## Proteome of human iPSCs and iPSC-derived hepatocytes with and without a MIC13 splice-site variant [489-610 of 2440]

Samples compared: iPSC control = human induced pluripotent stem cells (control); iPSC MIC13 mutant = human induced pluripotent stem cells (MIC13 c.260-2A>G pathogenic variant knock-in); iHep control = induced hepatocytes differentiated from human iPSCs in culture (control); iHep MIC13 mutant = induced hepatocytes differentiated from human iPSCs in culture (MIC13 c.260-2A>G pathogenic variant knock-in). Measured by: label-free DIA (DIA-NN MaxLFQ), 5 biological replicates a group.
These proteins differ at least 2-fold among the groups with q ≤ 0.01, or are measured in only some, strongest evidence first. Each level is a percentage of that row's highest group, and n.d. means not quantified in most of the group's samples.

  ACOX3, Peroxisomal acyl-coenzyme A oxidase 3 [O15254] | iPSC control = 20, iPSC MIC13 mutant = 21, iHep control = 100, iHep MIC13 mutant = 94
  TPCN1, Two pore channel protein 1 [Q9ULQ1] | iPSC control = 13, iPSC MIC13 mutant = 17, iHep control = 100, iHep MIC13 mutant = 56
  ANO6, Anoctamin-6 [Q4KMQ2] | iPSC control = 36, iPSC MIC13 mutant = 30, iHep control = 96, iHep MIC13 mutant = 100
  GBA2, Non-lysosomal glucosylceramidase [Q9HCG7] | iPSC control = 29, iPSC MIC13 mutant = 30, iHep control = 97, iHep MIC13 mutant = 100
  HYPK, Huntingtin-interacting protein K [Q9NX55] | iPSC control = 100, iPSC MIC13 mutant = 99, iHep control = 20, iHep MIC13 mutant = 25
  SFXN1, Sideroflexin-1 [Q9H9B4] | iPSC control = 30, iPSC MIC13 mutant = 30, iHep control = 100, iHep MIC13 mutant = 89
  GPX4, Phospholipid hydroperoxide glutathione peroxidase GPX4 [P36969] | iPSC control = 30, iPSC MIC13 mutant = 40, iHep control = 100, iHep MIC13 mutant = 95
  IDH3G, Isocitrate dehydrogenase [NAD] subunit gamma, mitochondrial [P51553] | iPSC control = 37, iPSC MIC13 mutant = 27, iHep control = 100, iHep MIC13 mutant = 91
  PARD6B, Partitioning defective 6 homolog beta [Q9BYG5] | iPSC control = 39, iPSC MIC13 mutant = 28, iHep control = 100, iHep MIC13 mutant = 87
  HEBP1, Heme-binding protein 1 [Q9NRV9] | iPSC control = 21, iPSC MIC13 mutant = 28, iHep control = 100, iHep MIC13 mutant = 96
  RANBP1, Ran-specific GTPase-activating protein [P43487] | iPSC control = 65, iPSC MIC13 mutant = 100, iHep control = 27, iHep MIC13 mutant = 28
  SUCLG1, Succinate--CoA ligase [ADP/GDP-forming] subunit alpha, mitochondrial [P53597] | iPSC control = 35, iPSC MIC13 mutant = 29, iHep control = 97, iHep MIC13 mutant = 100
  NAA50, N-alpha-acetyltransferase 50 [Q9GZZ1] | iPSC control = 86, iPSC MIC13 mutant = 100, iHep control = 30, iHep MIC13 mutant = 28
  TXLNG, Gamma-taxilin [Q9NUQ3] | iPSC control = 100, iPSC MIC13 mutant = 93, iHep control = 28, iHep MIC13 mutant = 28
  PXDN, Peroxidasin homolog [Q92626] | iPSC control = 43, iPSC MIC13 mutant = 32, iHep control = 83, iHep MIC13 mutant = 100
  TTF2, Transcription termination factor 2 [Q9UNY4] | iPSC control = 100, iPSC MIC13 mutant = 92, iHep control = 23, iHep MIC13 mutant = 22
  LMCD1, LIM and cysteine-rich domains protein 1 [Q9NZU5] | iPSC control = 24, iPSC MIC13 mutant = 21, iHep control = 100, iHep MIC13 mutant = 53
  POLR1G, DNA-directed RNA polymerase I subunit RPA34 [O15446] | iPSC control = 100, iPSC MIC13 mutant = 69, iHep control = 20, iHep MIC13 mutant = 26
  FDXR, NADPH:adrenodoxin oxidoreductase, mitochondrial [P22570] | iPSC control = 36, iPSC MIC13 mutant = 30, iHep control = 86, iHep MIC13 mutant = 100
  RBBP4, Histone-binding protein RBBP4 [Q09028] | iPSC control = 88, iPSC MIC13 mutant = 100, iHep control = 30, iHep MIC13 mutant = 32
  ZFP37, Zinc finger protein 37 homolog [Q9Y6Q3] | iPSC control = 78, iPSC MIC13 mutant = 100, iHep control = 26, iHep MIC13 mutant = 37
  GNPAT, Dihydroxyacetone phosphate acyltransferase [O15228] | iPSC control = 28, iPSC MIC13 mutant = 27, iHep control = 92, iHep MIC13 mutant = 100
  TMEM135, Transmembrane protein 135 [Q86UB9] | iPSC control = 23, iPSC MIC13 mutant = 17, iHep control = 99, iHep MIC13 mutant = 100
  PLIN3, Perilipin-3 [O60664] | iPSC control = 21, iPSC MIC13 mutant = 32, iHep control = 100, iHep MIC13 mutant = 94
  ABCD3, ATP-binding cassette sub-family D member 3 [P28288] | iPSC control = 37, iPSC MIC13 mutant = 30, iHep control = 100, iHep MIC13 mutant = 97
  MCAM, Cell surface glycoprotein MUC18 [P43121] | iPSC control = 100, iPSC MIC13 mutant = 40, iHep control = 21, iHep MIC13 mutant = 36
  ZNF48, Zinc finger protein 48 [Q96MX3] | iPSC control = 100, iPSC MIC13 mutant = 96, iHep control = n.d., iHep MIC13 mutant = 14
  SERPINB6, Serpin B6 [P35237] | iPSC control = 29, iPSC MIC13 mutant = 31, iHep control = 100, iHep MIC13 mutant = 86
  TBL2, Transducin beta-like protein 2 [Q9Y4P3] | iPSC control = 29, iPSC MIC13 mutant = 38, iHep control = 100, iHep MIC13 mutant = 100
  FDFT1, Squalene synthase [P37268] | iPSC control = 100, iPSC MIC13 mutant = 86, iHep control = 38, iHep MIC13 mutant = 30
  PLEC, Plectin [Q15149] | iPSC control = 39, iPSC MIC13 mutant = 32, iHep control = 88, iHep MIC13 mutant = 100
  DDX39A, ATP-dependent RNA helicase DDX39A [O00148] | iPSC control = 100, iPSC MIC13 mutant = 75, iHep control = 30, iHep MIC13 mutant = 33
  TNFRSF10C, Tumor necrosis factor receptor superfamily member 10C [O14798] | iPSC control = n.d., iPSC MIC13 mutant = 20, iHep control = 65, iHep MIC13 mutant = 100
  UTF1, Undifferentiated embryonic cell transcription factor 1 [Q5T230] | iPSC control = 100, iPSC MIC13 mutant = 13, iHep control = n.d., iHep MIC13 mutant = n.d.
  ATP6V0A1, V-type proton ATPase 116 kDa subunit a 1 [Q93050] | iPSC control = 33, iPSC MIC13 mutant = 37, iHep control = 100, iHep MIC13 mutant = 94
  HADH, Hydroxyacyl-coenzyme A dehydrogenase, mitochondrial [Q16836] | iPSC control = 29, iPSC MIC13 mutant = 34, iHep control = 84, iHep MIC13 mutant = 100
  IARS2, Isoleucine--tRNA ligase, mitochondrial [Q9NSE4] | iPSC control = 35, iPSC MIC13 mutant = 31, iHep control = 98, iHep MIC13 mutant = 100
  EGLN1, Egl nine homolog 1 [Q9GZT9] | iPSC control = 26, iPSC MIC13 mutant = 36, iHep control = 95, iHep MIC13 mutant = 100
  RFC3, Replication factor C subunit 3 [P40938] | iPSC control = 94, iPSC MIC13 mutant = 100, iHep control = 30, iHep MIC13 mutant = 37
  BCAM, Basal cell adhesion molecule [P50895] | iPSC control = 29, iPSC MIC13 mutant = 30, iHep control = 90, iHep MIC13 mutant = 100
  DHRS7, Dehydrogenase/reductase SDR family member 7 [Q9Y394] | iPSC control = 23, iPSC MIC13 mutant = 26, iHep control = 100, iHep MIC13 mutant = 95
  HIP1R, Huntingtin-interacting protein 1-related protein [O75146] | iPSC control = 57, iPSC MIC13 mutant = 26, iHep control = 100, iHep MIC13 mutant = 71
  INPP5F, Phosphatidylinositide phosphatase SAC2 [Q9Y2H2] | iPSC control = 25, iPSC MIC13 mutant = 27, iHep control = 97, iHep MIC13 mutant = 100
  NAA15, N-alpha-acetyltransferase 15, NatA auxiliary subunit [Q9BXJ9] | iPSC control = 87, iPSC MIC13 mutant = 100, iHep control = 30, iHep MIC13 mutant = 32
  IAH1, Isoamyl acetate-hydrolyzing esterase 1 homolog [Q2TAA2] | iPSC control = n.d., iPSC MIC13 mutant = 13, iHep control = 98, iHep MIC13 mutant = 100
  SPTBN2, Spectrin beta chain, non-erythrocytic 2 [O15020] | iPSC control = 37, iPSC MIC13 mutant = 28, iHep control = 95, iHep MIC13 mutant = 100
  NAGLU, Alpha-N-acetylglucosaminidase [P54802] | iPSC control = 28, iPSC MIC13 mutant = 27, iHep control = 95, iHep MIC13 mutant = 100
  ALG2, Alpha-1,3/1,6-mannosyltransferase ALG2 [Q9H553] | iPSC control = 41, iPSC MIC13 mutant = 30, iHep control = 100, iHep MIC13 mutant = 87
  MAN2B1, Lysosomal alpha-mannosidase [O00754] | iPSC control = 33, iPSC MIC13 mutant = 36, iHep control = 81, iHep MIC13 mutant = 100
  YIF1A, Protein YIF1A [O95070] | iPSC control = 27, iPSC MIC13 mutant = 23, iHep control = 100, iHep MIC13 mutant = 87
  LIMA1, LIM domain and actin-binding protein 1 [Q9UHB6] | iPSC control = 35, iPSC MIC13 mutant = 27, iHep control = 100, iHep MIC13 mutant = 94
  UTP18, U3 small nucleolar RNA-associated protein 18 homolog [Q9Y5J1] | iPSC control = 100, iPSC MIC13 mutant = 93, iHep control = 27, iHep MIC13 mutant = 27
  RUVBL2, RuvB-like 2 [Q9Y230] | iPSC control = 86, iPSC MIC13 mutant = 100, iHep control = 34, iHep MIC13 mutant = 35
  NIFK, MKI67 FHA domain-interacting nucleolar phosphoprotein [Q9BYG3] | iPSC control = 100, iPSC MIC13 mutant = 88, iHep control = 30, iHep MIC13 mutant = 24
  RAB11FIP5, Rab11 family-interacting protein 5 [Q9BXF6] | iPSC control = 38, iPSC MIC13 mutant = 29, iHep control = 100, iHep MIC13 mutant = 90
  GALNT6, Polypeptide N-acetylgalactosaminyltransferase 6 [Q8NCL4] | iPSC control = 37, iPSC MIC13 mutant = 25, iHep control = 100, iHep MIC13 mutant = 86
  ACBD3, Golgi resident protein GCP60 [Q9H3P7] | iPSC control = 37, iPSC MIC13 mutant = 30, iHep control = 92, iHep MIC13 mutant = 100
  ECPAS, Proteasome adapter and scaffold protein ECM29 [Q5VYK3] | iPSC control = 97, iPSC MIC13 mutant = 100, iHep control = 33, iHep MIC13 mutant = 28
  WDR77, Methylosome protein WDR77 [Q9BQA1] | iPSC control = 76, iPSC MIC13 mutant = 100, iHep control = 35, iHep MIC13 mutant = 27
  CRYZ, Quinone oxidoreductase [Q08257] | iPSC control = 34, iPSC MIC13 mutant = 34, iHep control = 87, iHep MIC13 mutant = 100
  TRIM65, E3 ubiquitin-protein ligase TRIM65 [Q6PJ69] | iPSC control = 88, iPSC MIC13 mutant = 100, iHep control = 24, iHep MIC13 mutant = 28
  LMF2, Lipase maturation factor 2 [Q9BU23] | iPSC control = 32, iPSC MIC13 mutant = 25, iHep control = 96, iHep MIC13 mutant = 100
  PDLIM1, PDZ and LIM domain protein 1 [O00151] | iPSC control = 44, iPSC MIC13 mutant = 31, iHep control = 100, iHep MIC13 mutant = 70
  ZNF423, Zinc finger protein 423 [Q2M1K9] | iPSC control = 78, iPSC MIC13 mutant = 100, iHep control = n.d., iHep MIC13 mutant = 12
  SMARCC1, SWI/SNF complex subunit SMARCC1 [Q92922] | iPSC control = 85, iPSC MIC13 mutant = 100, iHep control = 31, iHep MIC13 mutant = 38
  CDK5RAP1, Mitochondrial tRNA methylthiotransferase CDK5RAP1 [Q96SZ6] | iPSC control = 100, iPSC MIC13 mutant = 77, iHep control = 29, iHep MIC13 mutant = 28
  USP30, Ubiquitin carboxyl-terminal hydrolase 30 [Q70CQ3] | iPSC control = 26, iPSC MIC13 mutant = 28, iHep control = 93, iHep MIC13 mutant = 100
  SGO2, Shugoshin 2 [Q562F6] | iPSC control = 91, iPSC MIC13 mutant = 100, iHep control = n.d., iHep MIC13 mutant = 12
  TACC1, Transforming acidic coiled-coil-containing protein 1 [O75410] | iPSC control = 40, iPSC MIC13 mutant = 28, iHep control = 100, iHep MIC13 mutant = 55
  LUC7L, Putative RNA-binding protein Luc7-like 1 [Q9NQ29] | iPSC control = 100, iPSC MIC13 mutant = 80, iHep control = 27, iHep MIC13 mutant = 28
  ACOX1, Peroxisomal acyl-coenzyme A oxidase 1 [Q15067] | iPSC control = 42, iPSC MIC13 mutant = 33, iHep control = 100, iHep MIC13 mutant = 87
  TVP23B, Golgi apparatus membrane protein TVP23 homolog B [Q9NYZ1] | iPSC control = 22, iPSC MIC13 mutant = n.d., iHep control = 100, iHep MIC13 mutant = 78
  DNAJA1, DnaJ homolog subfamily A member 1 [P31689] | iPSC control = 100, iPSC MIC13 mutant = 90, iHep control = 39, iHep MIC13 mutant = 34
  FZD3, Frizzled-3 [Q9NPG1] | iPSC control = 100, iPSC MIC13 mutant = 82, iHep control = 25, iHep MIC13 mutant = 19
  SUMO1, Small ubiquitin-related modifier 1 [P63165] | iPSC control = 97, iPSC MIC13 mutant = 100, iHep control = 30, iHep MIC13 mutant = 31
  COLGALT1, Procollagen galactosyltransferase 1 [Q8NBJ5] | iPSC control = 33, iPSC MIC13 mutant = 43, iHep control = 95, iHep MIC13 mutant = 100
  TIMM17A, Mitochondrial import inner membrane translocase subunit Tim17-A [Q99595] | iPSC control = 100, iPSC MIC13 mutant = 74, iHep control = 24, iHep MIC13 mutant = 18
  OGT, UDP-N-acetylglucosamine--peptide N-acetylglucosaminyltransferase 110 kDa subunit [O15294] | iPSC control = 100, iPSC MIC13 mutant = 92, iHep control = 34, iHep MIC13 mutant = 31
  DPY19L1, Protein C-mannosyl-transferase DPY19L1 [Q2PZI1] | iPSC control = 33, iPSC MIC13 mutant = 27, iHep control = 86, iHep MIC13 mutant = 100
  CAPN2, Calpain-2 catalytic subunit [P17655] | iPSC control = n.d., iPSC MIC13 mutant = 21, iHep control = 90, iHep MIC13 mutant = 100
  GMPS, GMP synthase [glutamine-hydrolyzing] [P49915] | iPSC control = 74, iPSC MIC13 mutant = 100, iHep control = 28, iHep MIC13 mutant = 30
  JPT1, Jupiter microtubule associated homolog 1 [Q9UK76] | iPSC control = 83, iPSC MIC13 mutant = 100, iHep control = 27, iHep MIC13 mutant = 27
  EHD1, EH domain-containing protein 1 [Q9H4M9] | iPSC control = 33, iPSC MIC13 mutant = 33, iHep control = 91, iHep MIC13 mutant = 100
  ATIC, Bifunctional purine biosynthesis protein ATIC [P31939] | iPSC control = 82, iPSC MIC13 mutant = 100, iHep control = 29, iHep MIC13 mutant = 31
  MYBBP1A, Myb-binding protein 1A [Q9BQG0] | iPSC control = 100, iPSC MIC13 mutant = 82, iHep control = 31, iHep MIC13 mutant = 33
  ADGRL2, Adhesion G protein-coupled receptor L2 [O95490] | iPSC control = 98, iPSC MIC13 mutant = 100, iHep control = 28, iHep MIC13 mutant = 45
  MAN2A2, Alpha-mannosidase 2x [P49641] | iPSC control = 24, iPSC MIC13 mutant = 19, iHep control = 100, iHep MIC13 mutant = 82
  VAMP8, Vesicle-associated membrane protein 8 [Q9BV40] | iPSC control = 44, iPSC MIC13 mutant = 27, iHep control = 84, iHep MIC13 mutant = 100
  HNRNPC, Heterogeneous nuclear ribonucleoproteins C1/C2 [P07910] | iPSC control = 25, iPSC MIC13 mutant = 31, iHep control = 100, iHep MIC13 mutant = 91
  BUD23, 18S rRNA (guanine-N(7))-methyltransferase [O43709] | iPSC control = 100, iPSC MIC13 mutant = 82, iHep control = 24, iHep MIC13 mutant = n.d.
  CTPS1, CTP synthase 1 [P17812] | iPSC control = 76, iPSC MIC13 mutant = 100, iHep control = 39, iHep MIC13 mutant = 29
  TWSG1, Twisted gastrulation protein homolog 1 [Q9GZX9] | iPSC control = 100, iPSC MIC13 mutant = 92, iHep control = 19, iHep MIC13 mutant = 20
  ACADM, Medium-chain specific acyl-CoA dehydrogenase, mitochondrial [P11310] | iPSC control = 30, iPSC MIC13 mutant = 31, iHep control = 100, iHep MIC13 mutant = 86
  FN3K, Fructosamine-3-kinase [Q9H479] | iPSC control = n.d., iPSC MIC13 mutant = 20, iHep control = 97, iHep MIC13 mutant = 100
  TPP2, Tripeptidyl-peptidase 2 [P29144] | iPSC control = 90, iPSC MIC13 mutant = 100, iHep control = 36, iHep MIC13 mutant = 36
  ADD1, Alpha-adducin [P35611] | iPSC control = 35, iPSC MIC13 mutant = 35, iHep control = 86, iHep MIC13 mutant = 100
  ELAC2, Zinc phosphodiesterase ELAC protein 2 [Q9BQ52] | iPSC control = 96, iPSC MIC13 mutant = 100, iHep control = 41, iHep MIC13 mutant = 33
  RHOB, Rho-related GTP-binding protein RhoB [P62745] | iPSC control = 47, iPSC MIC13 mutant = 29, iHep control = 100, iHep MIC13 mutant = 81
  HSPA14, Heat shock 70 kDa protein 14 [Q0VDF9] | iPSC control = 72, iPSC MIC13 mutant = 100, iHep control = 32, iHep MIC13 mutant = 26
  DDX28, Probable ATP-dependent RNA helicase DDX28 [Q9NUL7] | iPSC control = 100, iPSC MIC13 mutant = 76, iHep control = 27, iHep MIC13 mutant = 23
  ERGIC1, Endoplasmic reticulum-Golgi intermediate compartment protein 1 [Q969X5] | iPSC control = 33, iPSC MIC13 mutant = 40, iHep control = 93, iHep MIC13 mutant = 100
  RALB, Ras-related protein Ral-B [P11234] | iPSC control = 30, iPSC MIC13 mutant = 25, iHep control = 94, iHep MIC13 mutant = 100
  CARS2, Probable cysteine--tRNA ligase, mitochondrial [Q9HA77] | iPSC control = 34, iPSC MIC13 mutant = 37, iHep control = 93, iHep MIC13 mutant = 100
  EPHA1, Ephrin type-A receptor 1 [P21709] | iPSC control = 100, iPSC MIC13 mutant = 84, iHep control = 30, iHep MIC13 mutant = 32
  RPS6KA3, Ribosomal protein S6 kinase alpha-3 [P51812] | iPSC control = n.d., iPSC MIC13 mutant = 20, iHep control = 92, iHep MIC13 mutant = 100
  SET, Protein SET [Q01105] | iPSC control = 70, iPSC MIC13 mutant = 100, iHep control = 29, iHep MIC13 mutant = 29
  WDR43, WD repeat-containing protein 43 [Q15061] | iPSC control = 100, iPSC MIC13 mutant = 84, iHep control = 25, iHep MIC13 mutant = 27
  HMGB3, High mobility group protein B3 [O15347] | iPSC control = 100, iPSC MIC13 mutant = 99, iHep control = 28, iHep MIC13 mutant = 21
  BYSL, Bystin [Q13895] | iPSC control = 96, iPSC MIC13 mutant = 100, iHep control = 36, iHep MIC13 mutant = 36
  STARD10, START domain-containing protein 10 [Q9Y365] | iPSC control = n.d., iPSC MIC13 mutant = 22, iHep control = 89, iHep MIC13 mutant = 100
  TPM1, Tropomyosin alpha-1 chain [P09493] | iPSC control = 41, iPSC MIC13 mutant = 29, iHep control = 80, iHep MIC13 mutant = 100
  CTSD, Cathepsin D [P07339] | iPSC control = 29, iPSC MIC13 mutant = 31, iHep control = 100, iHep MIC13 mutant = 86
  RAB5B, Ras-related protein Rab-5B [P61020] | iPSC control = 18, iPSC MIC13 mutant = 20, iHep control = 100, iHep MIC13 mutant = 81
  BNIP3, BCL2/adenovirus E1B 19 kDa protein-interacting protein 3 [Q12983] | iPSC control = 37, iPSC MIC13 mutant = 21, iHep control = 69, iHep MIC13 mutant = 100
  CSDE1, Cold shock domain-containing protein E1 [O75534] | iPSC control = 100, iPSC MIC13 mutant = 99, iHep control = 40, iHep MIC13 mutant = 35
  PHPT1, 14 kDa phosphohistidine phosphatase [Q9NRX4] | iPSC control = 20, iPSC MIC13 mutant = 38, iHep control = 94, iHep MIC13 mutant = 100
  RAB2A, Ras-related protein Rab-2A [P61019] | iPSC control = 38, iPSC MIC13 mutant = 32, iHep control = 96, iHep MIC13 mutant = 100
  RAN, GTP-binding nuclear protein Ran [P62826] | iPSC control = 78, iPSC MIC13 mutant = 100, iHep control = 31, iHep MIC13 mutant = 33
  ZNF461, Zinc finger protein 461 [Q8TAF7] | iPSC control = 100, iPSC MIC13 mutant = 89, iHep control = 27, iHep MIC13 mutant = 30
  HAT1, Histone acetyltransferase type B catalytic subunit [O14929] | iPSC control = 75, iPSC MIC13 mutant = 100, iHep control = 25, iHep MIC13 mutant = 26
  NFX1, Transcriptional repressor NF-X1 [Q12986] | iPSC control = 100, iPSC MIC13 mutant = 80, iHep control = 20, iHep MIC13 mutant = n.d.
  MOGS, Mannosyl-oligosaccharide glucosidase [Q13724] | iPSC control = 39, iPSC MIC13 mutant = 33, iHep control = 92, iHep MIC13 mutant = 100